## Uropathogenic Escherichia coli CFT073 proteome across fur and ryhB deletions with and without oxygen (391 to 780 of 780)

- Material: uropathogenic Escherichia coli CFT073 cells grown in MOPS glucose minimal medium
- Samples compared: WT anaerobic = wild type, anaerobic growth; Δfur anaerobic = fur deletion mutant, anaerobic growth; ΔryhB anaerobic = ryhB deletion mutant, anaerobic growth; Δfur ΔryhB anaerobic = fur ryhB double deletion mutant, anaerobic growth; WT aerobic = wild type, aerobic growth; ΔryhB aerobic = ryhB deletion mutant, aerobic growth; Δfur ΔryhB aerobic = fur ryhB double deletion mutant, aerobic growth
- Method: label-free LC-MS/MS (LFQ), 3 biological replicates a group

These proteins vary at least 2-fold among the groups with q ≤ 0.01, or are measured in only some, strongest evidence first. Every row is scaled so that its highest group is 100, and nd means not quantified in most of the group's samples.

gene,protein,WT anaerobic,Δfur anaerobic,ΔryhB anaerobic,Δfur ΔryhB anaerobic,WT aerobic,ΔryhB aerobic,Δfur ΔryhB aerobic
cyaY,Iron-sulfur cluster assembly protein CyaY,56,56,24,23,100,83,79
aceA,Isocitrate lyase,45,28,19,100,50,24,78
metAS,Homoserine O-succinyltransferase,71,46,68,35,93,96,100
lpxC,UDP-3-O-acyl-N-acetylglucosamine deacetylase,44,40,45,42,95,100,91
plaP,Low-affinity putrescine importer PlaP,32,22,37,30,100,96,69
rpiB,Ribose-5-phosphate isomerase B,5,100,23,43,24,38,18
gltD,Glutamate synthase [NADPH] small chain,100,55,98,69,60,66,44
putP,Sodium/proline symporter,30,20,29,28,94,81,100
rpoS,RNA polymerase sigma factor RpoS,24,100,33,45,36,34,46
glnH,Glutamine-binding periplasmic protein,100,82,73,82,45,42,39
metQ,D-methionine-binding lipoprotein MetQ,54,31,50,55,92,96,100
bioA,Adenosylmethionine-8-amino-7-oxononanoate aminotransferase,29,100,33,35,52,45,54
yfbU,UPF0304 protein YfbU,88,100,67,65,35,30,29
ttcA,tRNA-cytidine(32) 2-sulfurtransferase,52,37,50,43,91,100,78
bioF,8-amino-7-oxononanoate synthase,49,35,38,34,100,95,90
aidB,Putative acyl-CoA dehydrogenase AidB,52,100,24,30,43,34,46
pdhR,Pyruvate dehydrogenase complex repressor,43,39,32,34,91,92,100
ghxP,Guanine/hypoxanthine permease GhxP,48,34,36,26,100,81,74
msrP,Protein-methionine-sulfoxide reductase catalytic subunit MsrP,55,100,43,54,39,32,35
marR,Multiple antibiotic resistance protein MarR,36,52,31,33,24,17,100
slyB,Outer membrane lipoprotein SlyB,73,100,41,47,33,31,33
c4223,DNA 3'-5' helicase,49,49,59,100,20,24,16
glnG,DNA-binding transcriptional regulator NtrC,77,95,76,100,44,41,40
tsaC,Threonylcarbamoyl-AMP synthase,30,23,25,34,94,100,93
hiuH,5-hydroxyisourate hydrolase,52,100,71,76,16,18,20
fpr,Flavodoxin/ferredoxin--NADP reductase,43,54,29,24,46,41,100
epd,D-erythrose-4-phosphate dehydrogenase,81,87,80,100,50,50,39
c4514,KAP NTPase domain-containing protein,100,94,87,37,24,33,18
nudE,ADP compounds hydrolase NudE,44,45,43,37,100,100,96
yheV,Uncharacterized protein YheV,32,19,16,20,95,100,94
nadB,L-aspartate oxidase,100,83,82,65,43,43,39
c2453,Putative polyketide synthase,47,65,33,100,15,18,33
yhcC,Protein YhcC,100,64,89,63,22,15,7
c2484,ParB-like N-terminal domain-containing protein,25,100,41,60,13,14,20
yciA,Acyl-CoA thioester hydrolase YciA,61,39,59,41,98,100,62
c1140,NAD(P)H dehydrogenase (quinone),63,100,69,71,49,42,51
patA,Putrescine aminotransferase,39,92,14,94,74,35,100
mglA,Galactose/methyl galactoside import ATP-binding protein MglA,47,36,52,57,100,97,86
ade,Adenine deaminase,24,20,28,32,90,100,56
dauA,C4-dicarboxylic acid transporter DauA,80,100,59,89,32,37,37
proP,Proline/betaine transporter,37,47,36,40,92,76,100
c2454,Condensation domain-containing protein,51,100,35,71,21,24,26
trmA,tRNA/tmRNA (uracil-C(5))-methyltransferase,62,40,65,58,100,94,86
glnP,Glutamine transport system permease protein GlnP,100,66,57,51,41,35,31
qorB,Quinone oxidoreductase 2,100,96,93,73,34,41,43
ybiC,Hypothetical oxidoreductase ybiC,49,39,49,39,98,100,93
c4509,Adenylyl/Guanylyl and SMODS C-terminal sensor domain-containing protein,18,12,19,25,100,95,27
psuG,Pseudouridine-5'-phosphate glycosidase,48,36,57,100,23,23,19
fucO,Lactaldehyde reductase,54,60,78,100,39,36,32
ptsH,Phosphocarrier protein HPr,100,73,88,80,35,30,33
uspC,Universal stress protein C,65,100,66,73,29,38,35
yiaG,Uncharacterized HTH-type transcriptional regulator YiaG,36,100,38,46,37,26,41
yfcZ,UPF0381 protein YfcZ,100,75,53,32,24,19,21
dxs,1-deoxy-D-xylulose-5-phosphate synthase,82,43,85,90,90,100,95
cusC,Cation efflux system protein CusC,56,100,27,30,61,72,8
c1234,Uncharacterized protein,27,41,19,100,23,23,54
fabA,3-hydroxydecanoyl-[acyl-carrier-protein] dehydratase,74,72,30,37,100,88,81
narK,Nitrate/nitrite antiporter NarK,15,100,38,12,nd,nd,nd
torS,histidine kinase,100,82,95,99,30,27,21
ycaO,Ribosomal protein S12 methylthiotransferase accessory factor YcaO,59,45,51,51,100,100,89
curA,NADPH-dependent curcumin reductase,11,8,11,8,nd,100,66
c1203,Putative O-methyltransferase,63,100,59,59,29,29,23
c5426,DUF262 domain-containing protein,42,17,80,49,100,92,76
azoR,FMN-dependent NADH:quinone oxidoreductase,67,31,74,66,95,81,100
slp,Outer membrane protein Slp,48,100,53,43,29,28,29
yfcL,YfcL protein,49,32,31,35,77,100,78
emrA,Multidrug export protein EmrA,72,36,67,78,100,96,91
yeiR,CobW C-terminal domain-containing protein,47,46,50,44,68,65,100
glgX,Glycogen debranching enzyme,59,100,61,64,43,40,42
recA,Protein RecA,59,60,57,69,47,50,100
yibT,Uncharacterized protein YibT,70,95,100,97,47,41,50
nhoA,"Arylhydroxamate N,O-acetyltransferase",15,20,12,16,19,29,100
gadA,Glutamate decarboxylase alpha,57,100,56,90,45,37,48
pyrI,Aspartate carbamoyltransferase regulatory chain,100,79,95,78,55,52,43
c3694,Glycosyl transferase family 1 domain-containing protein,82,36,100,64,61,71,48
moaE,Molybdopterin synthase catalytic subunit,40,44,39,50,47,44,100
cysD,Sulfate adenylyltransferase subunit 2,64,46,66,48,100,95,81
gudD,Glucarate dehydratase,81,100,80,48,30,33,31
ybeJ,Glutamate/aspartate Periplasmic binding protein,69,79,58,100,42,45,44
metF,"5,10-methylenetetrahydrofolate reductase",85,48,80,45,94,100,87
manY,PTS system mannose-specific EIIC component,100,57,21,21,51,39,36
glpX,"Fructose-1,6-bisphosphatase class 2",94,83,100,90,49,50,53
rlmN,Dual-specificity RNA methyltransferase RlmN,60,46,56,54,100,100,89
betT,High-affinity choline transport protein,26,29,26,29,74,100,85
glgA,Glycogen synthase,70,100,74,82,45,46,55
rluC,Ribosomal large subunit pseudouridine synthase C,64,45,66,55,99,100,91
bamE,Outer membrane protein assembly factor BamE,69,100,35,34,59,28,48
ggt,Glutathione hydrolase proenzyme,31,40,25,39,80,70,100
pckA,Phosphoenolpyruvate carboxykinase (ATP),80,61,93,100,46,57,45
lasT,Uncharacterized tRNA/rRNA methyltransferase LasT,61,31,47,47,85,89,100
yehD,Fimbrial-type adhesion domain-containing protein,90,94,100,81,42,19,36
cysE,Serine acetyltransferase,67,40,64,78,98,100,95
hycA,Formate hydrogenlyase regulatory protein HycA,100,18,35,25,nd,nd,nd
nfsA,Oxygen-insensitive NADPH nitroreductase,51,51,45,47,73,71,100
mipA,MltA-interacting protein,48,45,14,30,100,78,82
glnD,Bifunctional uridylyltransferase/uridylyl-removing enzyme,62,100,58,78,51,42,57
ccmE,Cytochrome c-type biogenesis protein CcmE,82,67,100,99,39,32,33
tpx,Thiol peroxidase,55,58,48,42,92,100,91
c4771,Putative carboxymethylenebutenolidase,40,45,30,34,93,88,100
arnA,Bifunctional polymyxin resistance protein ArnA,54,100,50,93,48,49,65
dld,Quinone-dependent D-lactate dehydrogenase,62,96,47,83,89,82,100
nfuA,Fe/S biogenesis protein NfuA,47,50,48,47,92,78,100
manX,PTS system mannose-specific EIIAB component,78,66,83,100,49,52,47
polB,DNA polymerase,50,100,47,51,44,30,33
yfdQ,Uncharacterized protein YfdQ,32,51,24,58,25,31,100
dapB,4-hydroxy-tetrahydrodipicolinate reductase,77,100,31,30,70,49,62
uxaB,Altronate oxidoreductase,97,55,92,100,33,25,25
ahpC,Alkyl hydroperoxide reductase C,55,50,50,45,96,79,100
livK,Leucine-specific-binding protein,77,44,86,61,100,96,59
gabD,Succinate-semialdehyde dehydrogenase (NADP+),48,76,58,63,81,83,100
livM,High-affinity branched-chain amino acid transport system permease protein LivM,60,36,59,35,100,95,72
rsxG,Ion-translocating oxidoreductase complex subunit G,36,34,40,38,84,89,100
ivy,Inhibitor of vertebrate lysozyme,55,100,57,72,50,45,53
mnmG,tRNA uridine 5-carboxymethylaminomethyl modification enzyme MnmG,77,49,77,67,98,100,90
pspE,Thiosulfate sulfurtransferase PspE,59,51,82,100,38,37,44
yajD,Putative HNH nuclease YajD,96,100,86,95,47,45,45
katG,Catalase-peroxidase,48,38,40,100,40,39,59
yecA,Uncharacterized protein YecA,51,100,40,43,35,36,32
glgS,Surface composition regulator,39,100,50,74,17,12,nd
suhB,Nus factor SuhB,72,48,70,61,95,100,88
rtcB,RNA-splicing ligase RtcB,100,77,85,87,41,28,26
sseB,Protein SseB,72,40,88,77,76,89,100
grxA,Glutaredoxin 1,40,36,52,56,60,61,100
talA,Transaldolase A,51,100,50,52,53,47,59
gltP,Proton/glutamate-aspartate symporter,52,19,100,74,89,61,80
tktB,Transketolase,50,100,49,65,54,46,66
yeaE,NADP-dependent oxidoreductase domain-containing protein,84,36,79,73,72,84,100
cadA,Inducible lysine decarboxylase,33,100,88,94,13,71,62
c1451,Putative capsid protein of prophage,62,100,65,87,38,43,60
cpxP,Periplasmic protein CpxP,80,71,100,30,29,28,25
fdoH,Formate dehydrogenase-O iron-sulfur subunit,41,20,47,100,45,60,59
yrfE,ADP compounds hydrolase nudE,38,36,38,30,100,89,70
flu,Antigen 43,28,nd,20,100,47,22,89
waaL,"Lipid A-core, surface polymer ligase",63,24,46,74,90,100,50
rsmB,Ribosomal RNA small subunit methyltransferase B,72,37,65,68,82,100,80
deoA,Thymidine phosphorylase,66,100,69,64,48,45,45
uspF,Universal stress protein F,73,95,79,100,50,47,53
mtlD,Mannitol-1-phosphate 5-dehydrogenase,84,100,90,90,51,53,49
nagZ,Beta-hexosaminidase,95,49,99,100,91,89,99
rstB,histidine kinase,67,100,63,51,33,38,36
c1628,Protein ycgM,82,100,88,61,56,58,38
yhbW,Luciferase-like monooxygenase,27,39,26,32,51,49,100
glcF,Glycolate oxidase iron-sulfur subunit,84,19,49,100,42,19,40
narQ,Nitrate/nitrite sensor protein NarQ,100,93,95,93,26,31,28
cdh,CDP-diacylglycerol pyrophosphatase,53,31,51,60,87,100,77
yjbB,Putative inorganic phosphate export protein YjbB,53,55,40,48,100,88,92
ybhB,UPF0098 protein YbhB,62,100,25,31,36,28,18
yeaO,Cytoplasmic protein,79,100,86,88,50,49,60
c1760,Putative transcriptional repressor,34,60,33,100,34,35,63
deoK,Deoxyribokinase,77,100,79,81,30,38,27
yhiI,Uncharacterized protein YhiI,66,92,71,100,46,51,50
ycgB,Uncharacterized protein YcgB,42,100,40,59,34,29,48
cysZ,Sulfate transporter CysZ,60,100,17,25,38,53,58
c5081,Putative conserved protein,70,24,37,100,57,27,43
cysW,Sulfate transport system permease protein CysW,100,43,66,19,68,64,54
malM,Maltose operon periplasmic protein,52,36,68,100,49,57,48
narP,Nitrate/nitrite response regulator protein NarP,87,28,69,100,25,42,42
ytfG,NmrA-like domain-containing protein,94,100,92,76,49,55,36
c4512,Uncharacterized protein,50,100,94,70,19,29,21
yhfW,Uncharacterized protein YhfW,61,nd,30,98,45,50,100
epmA,Elongation factor P--(R)-beta-lysine ligase,49,33,54,45,68,100,68
pgi,Glucose-6-phosphate isomerase,94,100,77,73,54,48,50
ycaR,UPF0434 protein YcaR,53,100,34,79,28,51,73
cdd,Cytidine deaminase,64,100,64,74,48,41,48
pyrE,Orotate phosphoribosyltransferase,100,49,91,71,99,99,80
gcvP,Glycine dehydrogenase (decarboxylating),43,50,44,45,100,98,38
yecJ,Uncharacterized protein YecJ,62,48,63,54,100,99,90
poxB,Pyruvate dehydrogenase [ubiquinone],50,98,54,64,56,48,100
dkgA,Methylglyoxal reductase DkgA,69,100,74,96,49,49,54
yniA,Probable ketoamine kinase YniA,76,100,67,79,47,43,47
ais,Lipopolysaccharide core heptose(II)-phosphate phosphatase,53,78,48,100,44,50,59
ompF,Outer membrane protein F,83,42,73,44,100,96,76
yebV,Uncharacterized protein YebV,25,59,33,39,65,52,100
sixA,Phosphohistidine phosphatase SixA,66,45,59,56,92,100,80
c1583,Putative tail component of prophage,40,90,51,89,53,27,100
sdiA,Regulatory protein SdiA,51,27,39,46,100,76,82
ycaC,Protein ycaC,59,100,40,53,52,41,58
ybbA,Uncharacterized ABC transporter ATP-binding protein YbbA,81,100,73,45,31,33,33
gabT,5-aminovalerate transaminase,35,49,37,43,72,81,100
tam,Trans-aconitate 2-methyltransferase,62,100,39,31,65,62,67
ugpB,sn-glycerol-3-phosphate-binding periplasmic protein UgpB,83,44,85,100,83,87,85
dusC,tRNA-dihydrouridine(16) synthase,62,43,69,46,100,94,74
yjgB,alcohol dehydrogenase (NADP(+)),71,26,69,50,95,84,100
otsB,Trehalose-6-phosphate phosphatase,47,100,48,68,52,40,80
nac,Nitrogen assimilation regulatory protein nac,26,100,24,46,nd,nd,nd
nth,Endonuclease III,50,43,52,51,91,94,100
rpsP,Small ribosomal subunit protein bS16,67,47,74,63,98,100,83
garL,5-keto-4-deoxy-D-glucarate aldolase,78,nd,nd,100,35,30,27
cstA,Peptide transporter CstA,59,57,43,41,100,99,74
cydA,Cytochrome bd-I ubiquinol oxidase subunit 1,90,42,76,91,71,80,100
thiD,Hydroxymethylpyrimidine/phosphomethylpyrimidine kinase,54,79,54,48,100,83,97
queA,S-adenosylmethionine:tRNA ribosyltransferase-isomerase,67,43,68,64,100,99,87
grcA,Autonomous glycyl radical cofactor,74,86,86,100,46,57,40
purC,Phosphoribosylaminoimidazole-succinocarboxamide synthase,100,83,93,93,58,60,50
yjdB,Phosphoethanolamine transferase EptA,62,50,42,47,73,78,100
ahr,Aldehyde reductase Ahr,50,30,46,53,75,78,100
napB,"Periplasmic nitrate reductase, electron transfer subunit",38,21,100,77,43,28,17
ompW,Outer membrane protein W,100,28,17,18,56,59,30
aroG,"Phospho-2-dehydro-3-deoxyheptonate aldolase, Phe-sensitive",84,48,79,65,98,100,79
yhjE,Inner membrane metabolite transport protein YhjE,46,39,50,43,100,83,66
trmB,tRNA (guanine-N(7)-)-methyltransferase,46,47,56,51,100,91,82
aldB,Aldehyde dehydrogenase B,77,89,73,100,60,48,65
can,Carbonic anhydrase 2,31,24,27,23,100,51,87
yeaY,Uncharacterized lipoprotein YeaY,77,100,69,65,45,39,48
ybeL,Uncharacterized protein YbeL,48,100,62,68,37,42,71
fimC,Chaperone protein FimC,100,91,75,46,88,69,32
katE,Catalase HPII,65,30,59,49,100,92,99
rpe,Ribulose-phosphate 3-epimerase,66,100,45,78,41,37,64
moaB,Molybdenum cofactor biosynthesis protein B,50,100,59,84,40,36,87
mepA,Penicillin-insensitive murein endopeptidase,46,29,46,51,98,100,88
yihD,Protein YihD,94,92,93,100,39,39,40
metB,Cystathionine gamma-synthase,66,55,63,42,69,74,100
c5215,DNA2/NAM7 helicase helicase domain-containing protein,78,26,100,56,90,91,58
codA,Cytosine deaminase,78,49,76,58,98,100,86
tpiA,Triosephosphate isomerase,100,95,59,60,49,47,45
pasT,Persistence and stress-resistance toxin PasT,42,40,20,37,84,100,75
ybbP,ABC3 transporter permease C-terminal domain-containing protein,91,100,63,51,27,24,32
ycfH,Uncharacterized metal-dependent hydrolase YcfH,60,44,51,47,100,95,72
glgC,Glucose-1-phosphate adenylyltransferase,67,100,71,83,49,48,52
loiP,Metalloprotease LoiP,27,48,25,52,54,73,100
yhjL,Cellulose synthase operon protein C,28,23,26,24,100,39,36
sra,Stationary-phase-induced ribosome-associated protein,51,100,46,68,84,62,87
rlmG,Ribosomal RNA large subunit methyltransferase G,68,46,72,64,96,100,97
c5423,Putative restriction modification enzyme S subunit,84,40,71,36,83,100,30
ybjX,Virulence protein,67,45,67,77,78,86,100
rpmG,Large ribosomal subunit protein bL33,65,50,64,60,91,100,91
deaD,ATP-dependent RNA helicase DeaD,99,31,100,75,78,80,68
dmsD,Tat proofreading chaperone DmsD,57,65,65,100,21,26,25
cycA,D-serine/D-alanine/glycine transporter,57,55,33,36,86,64,100
c1435,Ybl58,79,100,63,73,43,31,41
cpdA,"3',5'-cyclic adenosine monophosphate phosphodiesterase CpdA",62,100,58,63,47,45,59
c0335,PTS EIIB type-2 domain-containing protein,88,28,87,100,30,49,31
rluF,Dual-specificity RNA pseudouridine synthase RluF,63,47,69,65,100,91,90
aroM,AroM protein,62,44,57,53,99,100,92
artJ,Arginine-binding periplasmic protein 2,89,92,92,100,62,69,44
yfbS,Uncharacterized transporter YfbS,94,89,81,100,30,38,nd
nanA,N-acetylneuraminate lyase,53,37,57,100,38,48,49
ugpC,sn-glycerol-3-phosphate import ATP-binding protein UgpC,61,37,58,71,92,86,100
glgB,"1,4-alpha-glucan branching enzyme GlgB",68,100,77,84,48,50,52
cbpA,Curved DNA-binding protein,64,100,57,80,41,24,25
rplW,Large ribosomal subunit protein uL23,58,46,63,67,83,100,74
gcvT,Aminomethyltransferase,38,52,47,49,100,100,38
pgl,6-phosphogluconolactonase,68,100,45,57,60,56,64
yjdI,Uncharacterized protein YjdI,54,55,57,100,26,35,72
aphA,Class B acid phosphatase,66,75,91,100,46,68,47
manB,Phosphomannomutase,66,48,66,77,95,100,85
sdaC,Serine transporter SdaC,81,26,100,87,69,90,47
c0336,"PTS system, mannitol (Cryptic)-specific IIA component",83,22,63,100,36,49,34
yceD,Large ribosomal RNA subunit accumulation protein YceD,76,84,42,42,100,99,93
c1801,Xaa-Pro dipeptidyl-peptidase-like domain-containing protein,53,100,49,55,51,37,50
fsaA,Fructose-6-phosphate aldolase 1,91,100,88,78,47,50,42
thiM,Hydroxyethylthiazole kinase,61,82,51,50,100,79,98
c3746,Methylglyoxal reductase DkgA,51,100,46,57,32,31,60
kpsF,Arabinose 5-phosphate isomerase KpsF,76,31,100,54,55,37,35
yeiI,Hypothetical sugar kinase yeiI,49,45,56,50,76,65,100
yqcA,Flavodoxin YqcA,79,100,73,65,57,55,45
ynfD,Uncharacterized protein YnfD,73,100,95,65,42,57,46
deoC,Deoxyribose-phosphate aldolase,65,100,57,57,47,53,52
hycB,Formate hydrogenlyase subunit 2,100,27,45,42,38,nd,41
cysJ,Sulfite reductase [NADPH] flavoprotein alpha-component,100,53,63,48,91,84,83
yciH,Uncharacterized protein YciH,78,49,86,70,100,100,88
malY,Protein MalY,78,100,83,99,56,51,48
c1575,P21 prophage-derived major head protein,51,54,79,100,28,31,88
yahK,Aldehyde reductase YahK,43,100,53,51,56,55,73
sbp,Sulfate-binding protein,72,49,53,31,86,100,44
gsiB,Glutathione-binding protein GsiB,95,100,47,51,74,70,68
fhlA,Formate hydrogenlyase transcriptional activator FhlA,100,52,85,79,45,35,42
entD,Enterobactin synthase component D,nd,62,22,82,37,nd,100
dsbA,Thiol:disulfide interchange protein DsbA,100,58,57,39,45,36,26
ydeN,Uncharacterized sulfatase YdeN,78,31,81,100,70,89,49
ihfA,Integration host factor subunit alpha,73,100,75,81,49,50,59
csgG,Curli production assembly/transport component CsgG,48,100,31,68,28,22,34
pmrD,Polymyxin B resistance protein pmrD,100,79,80,97,42,65,53
potG,Putrescine transport ATP-binding protein PotG,43,100,60,72,53,57,67
c2451,Putative thioesterase,74,100,74,90,37,33,33
yehS,DUF1456 family protein,71,57,37,47,88,100,94
bioD1,ATP-dependent dethiobiotin synthetase BioD 1,65,59,69,48,100,96,89
kdgK,2-dehydro-3-deoxygluconokinase,91,76,100,91,53,58,50
aspA,Aspartate ammonia-lyase,69,68,100,79,41,61,45
yciE,Protein YciE,67,100,62,67,31,30,60
gloB,Hydroxyacylglutathione hydrolase GloB,74,100,73,78,48,49,50
yjbR,Uncharacterized protein YjbR,72,100,51,59,51,48,52
treF,Cytoplasmic trehalase,31,53,27,30,50,44,100
hlyD,Membrane fusion protein (MFP) family protein,35,25,35,49,86,87,100
zur,Zinc uptake regulation protein,65,100,47,67,37,44,50
uspD,Universal stress protein D,53,100,62,87,48,46,46
fadE,Acyl-coenzyme A dehydrogenase,43,40,54,60,90,100,91
dbpA,ATP-dependent RNA helicase DbpA,55,36,40,28,89,100,81
ribB,"3,4-dihydroxy-2-butanone 4-phosphate synthase",72,83,76,100,48,48,55
ydhF,Oxidoreductase YdhF,47,100,nd,nd,35,46,41
yagU,Inner membrane protein YagU,100,85,65,85,36,45,52
yggL,Uncharacterized protein YggL,70,100,48,55,69,69,71
ubiC,Chorismate pyruvate-lyase,58,44,55,48,91,100,86
c0290,HsdR,100,84,89,37,57,46,41
hdeA,Acid stress chaperone HdeA,60,100,64,75,52,49,54
rpmE,Large ribosomal subunit protein bL31,70,50,77,73,89,100,85
yajO,1-deoxyxylulose-5-phosphate synthase YajO,50,100,54,58,47,49,56
chbG,Chitooligosaccharide deacetylase,54,100,49,74,35,38,45
yfiC,tRNA1(Val) (adenine(37)-N6)-methyltransferase,41,37,36,39,79,100,62
yjjG,Pyrimidine 5'-nucleotidase YjjG,68,42,74,58,82,100,99
bioD,ATP-dependent dethiobiotin synthetase BioD,35,46,70,38,100,84,81
trmD,tRNA (guanine-N(1)-)-methyltransferase,53,49,66,65,85,100,99
patD,Gamma-aminobutyraldehyde dehydrogenase,66,91,51,100,58,45,66
nlpI,Lipoprotein NlpI,80,100,62,49,67,54,52
accB,Biotin carboxyl carrier protein of acetyl-CoA carboxylase,79,70,65,46,100,96,79
ompA,Outer membrane protein A,91,100,49,49,81,82,81
rnd,Ribonuclease D,71,53,46,42,100,88,86
c1500,Head decoration protein,67,74,62,100,43,47,83
cfa,Cyclopropane-fatty-acyl-phospholipid synthase,76,100,68,83,55,48,53
ybcL,UPF0098 protein YbcL,60,94,100,92,56,48,37
elaB,Protein ElaB,56,100,59,73,51,47,62
pspA,Phage shock protein A,88,100,78,76,47,48,51
ygiN,Probable quinol monooxygenase YgiN,98,100,99,96,62,47,47
yafK,"Putative L,D-transpeptidase YafK",68,44,65,29,100,83,50
cysC,Adenylyl-sulfate kinase,64,50,64,52,100,99,91
mutY,Adenine DNA glycosylase,61,45,86,38,77,100,93
yhjC,Hypothetical transcriptional regulator yhjC,88,62,100,93,65,57,40
xylR,Xylose operon regulatory protein,100,83,81,75,69,29,52
yaeP,UPF0253 protein YaeP,69,100,69,72,44,43,51
ygiC,Putative acid--amine ligase YgiC,94,81,54,35,93,100,78
potF,Putrescine-binding periplasmic protein,49,100,60,76,49,57,62
holE,DNA polymerase III subunit theta,50,38,84,53,100,91,77
htpX,Protease HtpX,100,82,90,51,45,49,47
amiC,N-acetylmuramoyl-L-alanine amidase AmiC,77,100,90,75,64,50,46
yebH,Ribosomal RNA large subunit methyltransferase A,57,44,56,52,82,87,100
cutA,Divalent-cation tolerance protein CutA,68,100,72,80,46,41,40
recQ,ATP-dependent DNA helicase RecQ,67,46,78,69,91,100,81
yafH,Acyl-coenzyme A dehydrogenase,44,40,64,53,97,100,85
nanM1,N-acetylneuraminate epimerase 1,65,31,100,81,87,87,58
yqjE,Inner membrane protein YqjE,56,100,43,47,57,47,62
uxaC,Uronate isomerase,100,90,36,65,85,94,91
ychA,UPF0162 protein YchA,81,40,70,61,100,82,100
yrfG,GMP/IMP nucleotidase YrfG,81,41,78,68,89,100,87
tatE,Probable Sec-independent protein translocase protein TatE,69,81,100,84,57,65,50
yjeK,"L-lysine 2,3-aminomutase",60,50,72,63,92,100,82
chaC,Glutathione-specific gamma-glutamylcyclotransferase,44,100,42,40,47,51,45
iscX,Protein IscX,63,35,nd,nd,90,100,95
glcC,Glc operon transcriptional activator,nd,42,nd,nd,100,98,73
yhhX,Uncharacterized oxidoreductase YhhX,100,84,50,43,62,57,71
c1499,Putative capsid protein of prophage,57,79,61,100,36,47,60
c0412,Hypothetical transcriptional regulator ycjZ,74,89,81,100,61,49,47
yhfG,Uncharacterized protein YhfG,48,100,55,63,35,38,49
dcuA,C4-dicarboxylate transporter DcuA,100,51,75,67,54,50,45
gltL,Glutamate/aspartate transport ATP-binding protein gltL,100,80,57,64,55,58,50
viaA,Regulatory protein ViaA,91,100,96,98,57,49,64
mltG,Endolytic murein transglycosylase,61,42,57,57,100,85,85
yjgF,2-iminobutanoate/2-iminopropanoate deaminase,80,88,100,67,59,64,46
yebO,Uncharacterized protein YebO,50,44,41,57,93,100,99
c3565,Phosphate regulon transcriptional regulatory protein PhoB,59,45,54,63,90,100,74
yfgC,Beta-barrel assembly-enhancing protease,60,100,60,72,44,49,41
yijO,Uncharacterized HTH-type transcriptional regulator YijO,62,68,100,64,43,52,41
mntR,Transcriptional regulator MntR,51,59,42,67,73,80,100
yjdN,Protein YjdN,49,100,39,39,55,43,49
psd,Phosphatidylserine decarboxylase proenzyme,77,100,40,44,64,60,65
ybdF,Uncharacterized protein YbdF,96,85,73,100,58,56,43
c2520,Dynamin-type G domain-containing protein,62,84,83,100,48,39,76
mdaA,Oxygen-insensitive NADPH nitroreductase,54,63,37,37,75,73,100
emtA,Endo-type membrane-bound lytic murein transglycosylase A,58,66,58,42,100,84,95
c2452,Beta-lactamase,47,83,54,100,55,38,42
btuF,Vitamin B12-binding protein,61,39,80,93,64,100,67
rstA,Transcriptional regulatory protein RstA,74,100,89,70,52,46,63
rbsA,Ribose import ATP-binding protein RbsA,69,40,100,83,95,95,71
c2524,Uncharacterized protein,56,86,71,100,52,44,52
yafV,Omega-amidase YafV,83,100,74,50,42,42,57
rspA,D-galactonate dehydratase family member RspA,57,40,75,53,93,100,64
pdxJ,Pyridoxine 5'-phosphate synthase,91,100,40,49,95,91,95
ygdI,Uncharacterized lipoprotein YgdI,43,51,100,82,52,74,70
glsA1,Glutaminase 1,57,100,67,54,55,55,49
kefG,Glutathione-regulated potassium-efflux system ancillary protein KefG,54,61,50,50,82,100,96
ftsW,Probable peptidoglycan glycosyltransferase FtsW,66,49,63,61,100,100,97
dinG,ATP-dependent DNA helicase DinG,77,78,78,100,49,53,69
yijP,Phosphoethanolamine transferase EptC,68,67,48,63,100,93,100
vacB,Ribonuclease R,96,100,80,78,45,63,62
osmY,Osmotically-inducible protein Y,44,82,96,81,75,93,100
c4492,ShiA homolog,99,61,73,41,100,96,84
pheP,Phenylalanine-specific permease,69,67,44,42,99,100,60
c2559,Glycosyltransferase,53,45,69,62,90,100,99
ycbL,Metallo-beta-lactamase domain-containing protein,100,89,63,54,63,60,44
qseB,Transcriptional regulatory protein QseB,92,100,79,75,61,50,49
rspB,Starvation sensing protein rspB,53,46,52,68,91,100,53
csrA,Translational regulator CsrA,60,50,92,100,49,50,51
c2160,CTP pyrophosphohydrolase,46,50,61,52,91,100,84
mrdB,Peptidoglycan glycosyltransferase MrdB,80,64,53,47,100,81,80
chaB,Putative cation transport regulator ChaB,58,100,45,48,76,60,95
yiaF,Uncharacterized protein YiaF,100,69,66,59,66,51,48
gluQ,Glutamyl-Q tRNA(Asp) synthetase,53,50,53,58,69,69,100
c1275,Aec69,48,65,53,100,75,63,78
ymbA,Intermembrane transport lipoprotein PqiC,59,100,48,56,47,57,52
nikC,Nickel transport system permease protein NikC,100,49,73,71,nd,nd,nd
lptF,Lipopolysaccharide export system permease protein LptF,77,65,74,49,100,82,90